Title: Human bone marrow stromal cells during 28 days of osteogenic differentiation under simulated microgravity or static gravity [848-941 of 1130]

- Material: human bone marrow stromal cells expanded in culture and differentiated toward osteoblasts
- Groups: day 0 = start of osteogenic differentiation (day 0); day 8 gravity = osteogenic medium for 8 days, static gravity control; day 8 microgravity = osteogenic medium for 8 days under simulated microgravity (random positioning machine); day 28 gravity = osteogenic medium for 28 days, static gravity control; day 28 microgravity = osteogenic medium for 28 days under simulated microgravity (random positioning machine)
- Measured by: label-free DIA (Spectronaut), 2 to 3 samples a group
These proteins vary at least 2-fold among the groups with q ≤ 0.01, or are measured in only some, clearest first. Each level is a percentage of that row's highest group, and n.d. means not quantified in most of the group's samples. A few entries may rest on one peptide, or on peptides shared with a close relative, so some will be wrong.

gene,protein,day 0,day 8 gravity,day 8 microgravity,day 28 gravity,day 28 microgravity
SRCAP,Helicase SRCAP,100,n.d.,n.d.,32,n.d.
CPT1A,"Carnitine O-palmitoyltransferase 1, liver isoform",100,97,78,46,41
JAGN1,Protein jagunal homolog 1,41,69,34,100,56
RPLP1,Large ribosomal subunit protein P1,87,34,38,100,89
IMPDH2,Inosine-5'-monophosphate dehydrogenase 2,100,54,60,50,48
NPEPL1,Probable aminopeptidase NPEPL1,42,67,100,72,100
AKR1B1,Aldo-keto reductase family 1 member B1,42,100,99,67,85
MYG1,MYG1 exonuclease,100,46,50,45,53
ANPEP,Aminopeptidase N,58,82,48,100,98
AHCY,Adenosylhomocysteinase,43,71,65,100,73
HLA-A,"HLA class I histocompatibility antigen, A alpha chain",39,68,100,45,74
CACYBP,Calcyclin-binding protein,100,51,45,43,33
PARP4,Protein mono-ADP-ribosyltransferase PARP4,74,73,42,91,100
IRF2BPL,Probable E3 ubiquitin-protein ligase IRF2BPL,100,40,44,42,47
PDS5B,Sister chromatid cohesion protein PDS5 homolog B,100,35,34,61,38
SERAC1,Protein SERAC1,37,96,100,64,73
SMARCA5,SWI/SNF-related matrix-associated actin-dependent regulator of chromatin subfamily A member 5,100,47,41,48,47
SUMF1,Formylglycine-generating enzyme,100,62,44,39,33
CMAS,N-acylneuraminate cytidylyltransferase,49,100,96,44,55
EBNA1BP2,Probable rRNA-processing protein EBP2,100,67,62,45,37
RIGI,Antiviral innate immune response receptor RIG-I,35,100,65,59,64
PRDX2,Peroxiredoxin-2,42,100,90,81,88
ZNF326,DBIRD complex subunit ZNF326,100,55,54,42,48
USP24,Ubiquitin carboxyl-terminal hydrolase 24,100,58,35,79,74
ANXA6,Annexin A6,47,55,67,97,100
LAMP1,Lysosome-associated membrane glycoprotein 1,100,43,32,63,49
NQO1,NAD(P)H dehydrogenase [quinone] 1,41,100,63,53,46
POTEF,POTE ankyrin domain family member F,36,100,81,53,72
ZMPSTE24,CAAX prenyl protease 1 homolog,100,46,37,89,64
NPEPPS,Puromycin-sensitive aminopeptidase,49,100,83,91,89
PDK1,"[Pyruvate dehydrogenase (acetyl-transferring)] kinase isozyme 1, mitochondrial",99,78,99,43,100
ITGAV,Integrin alpha-V,46,62,51,95,100
STAT2,Signal transducer and activator of transcription 2,79,68,40,100,80
SAFB,Scaffold attachment factor B1,100,42,39,61,45
SGPL1,Sphingosine-1-phosphate lyase 1,100,86,90,56,48
MICAL2,[F-actin]-monooxygenase MICAL2,100,65,84,41,55
HADHB,"Trifunctional enzyme subunit beta, mitochondrial",45,75,100,87,83
SMARCA1,SWI/SNF-related matrix-associated actin-dependent regulator of chromatin subfamily A member 1,100,62,35,53,53
RIOK2,Serine/threonine-protein kinase RIO2,100,39,68,43,45
RRM2B,Ribonucleoside-diphosphate reductase subunit M2 B,47,100,94,56,34
MAN2B1,Lysosomal alpha-mannosidase,45,62,65,94,100
PCYOX1L,Prenylcysteine oxidase 1-like,100,36,86,66,35
TMEM231,Transmembrane protein 231,100,n.d.,n.d.,35,n.d.
HDDC2,5'-deoxynucleotidase HDDC2,38,44,34,100,76
BAX,Apoptosis regulator BAX,100,53,42,94,48
LAMC1,Laminin subunit gamma-1,100,49,38,73,78
PRPF6,Pre-mRNA-processing factor 6,100,50,51,40,46
TXNIP,Thioredoxin-interacting protein,33,58,54,74,100
UFM1,Ubiquitin-fold modifier 1,44,87,84,87,100
NMNAT1,Nicotinamide/nicotinic acid mononucleotide adenylyltransferase 1,n.d.,100,38,n.d.,n.d.
FKBP7,Peptidyl-prolyl cis-trans isomerase FKBP7,100,49,37,66,51
SH3D19,SH3 domain-containing protein 19,41,59,50,100,64
PWP1,Periodic tryptophan protein 1 homolog,100,72,97,44,58
NOP58,Nucleolar protein 58,100,58,61,44,33
TRIP10,Cdc42-interacting protein 4,42,67,57,100,83
GALNS,N-acetylgalactosamine-6-sulfatase,45,56,42,100,78
USP9X,Ubiquitin carboxyl-terminal hydrolase 9X,82,65,41,100,86
SMC1A,Structural maintenance of chromosomes protein 1A,100,37,49,71,58
SLC30A7,Zinc transporter 7,100,57,49,53,42
P3H1,Prolyl 3-hydroxylase 1,100,63,51,38,53
FAM177A1,Protein FAM177A1,35,93,61,84,100
HSPA2,Heat shock-related 70 kDa protein 2,80,45,50,78,100
NIT2,Omega-amidase NIT2,40,94,84,86,100
SF3B1,Splicing factor 3B subunit 1,100,48,53,47,46
APEX1,DNA repair nuclease/redox regulator APEX1,100,51,62,45,45
SDHB,"Succinate dehydrogenase [ubiquinone] iron-sulfur subunit, mitochondrial",41,73,70,72,100
ILKAP,Integrin-linked kinase-associated serine/threonine phosphatase 2C,100,36,35,34,38
PARP14,Protein mono-ADP-ribosyltransferase PARP14,100,80,45,57,57
PYCR1,"Pyrroline-5-carboxylate reductase 1, mitochondrial",100,71,56,40,46
CNPY3,Protein canopy homolog 3,100,56,n.d.,34,n.d.
CRTAP,Cartilage-associated protein,100,58,60,50,55
IDUA,Alpha-L-iduronidase,46,91,88,82,100
SRSF2/SRSF8,Serine/arginine-rich splicing factor 2,100,37,n.d.,69,60
ERAP1,Endoplasmic reticulum aminopeptidase 1,100,44,48,59,56
PSPC1,Paraspeckle component 1,86,90,100,46,52
COL2A1,Collagen alpha-1(II) chain,41,64,69,64,100
TMEM43,Transmembrane protein 43,100,40,41,84,58
UGGT1,UDP-glucose:glycoprotein glucosyltransferase 1,100,68,44,64,59
ENDOG,"Endonuclease G, mitochondrial",39,52,100,56,63
MMP2,72 kDa type IV collagenase,100,47,39,51,68
ADPGK,ADP-dependent glucokinase,100,58,52,54,42
SUCLG2,"Succinate--CoA ligase [GDP-forming] subunit beta, mitochondrial",43,72,73,87,100
DDI2,Protein DDI1 homolog 2,40,69,67,92,100
IGFBP4,Insulin-like growth factor-binding protein 4,35,91,46,100,57
SPATS2L,SPATS2-like protein,96,100,64,69,39
AKR1C3,Aldo-keto reductase family 1 member C3,46,65,46,100,71
SLC9A6,Sodium/hydrogen exchanger 6,100,92,45,87,63
ANKHD1,Ankyrin repeat and KH domain-containing protein 1,100,39,n.d.,45,43
FABP4,"Fatty acid-binding protein, adipocyte",n.d.,n.d.,n.d.,100,36
DDX27,Probable ATP-dependent RNA helicase DDX27,100,59,49,52,39
DNAJB14,DnaJ homolog subfamily B member 14,n.d.,100,35,n.d.,n.d.
PRKAR2A,cAMP-dependent protein kinase type II-alpha regulatory subunit,48,70,87,97,100
YIF1A,Protein YIF1A,100,38,39,48,56
FKBP9,Peptidyl-prolyl cis-trans isomerase FKBP9,100,50,95,42,90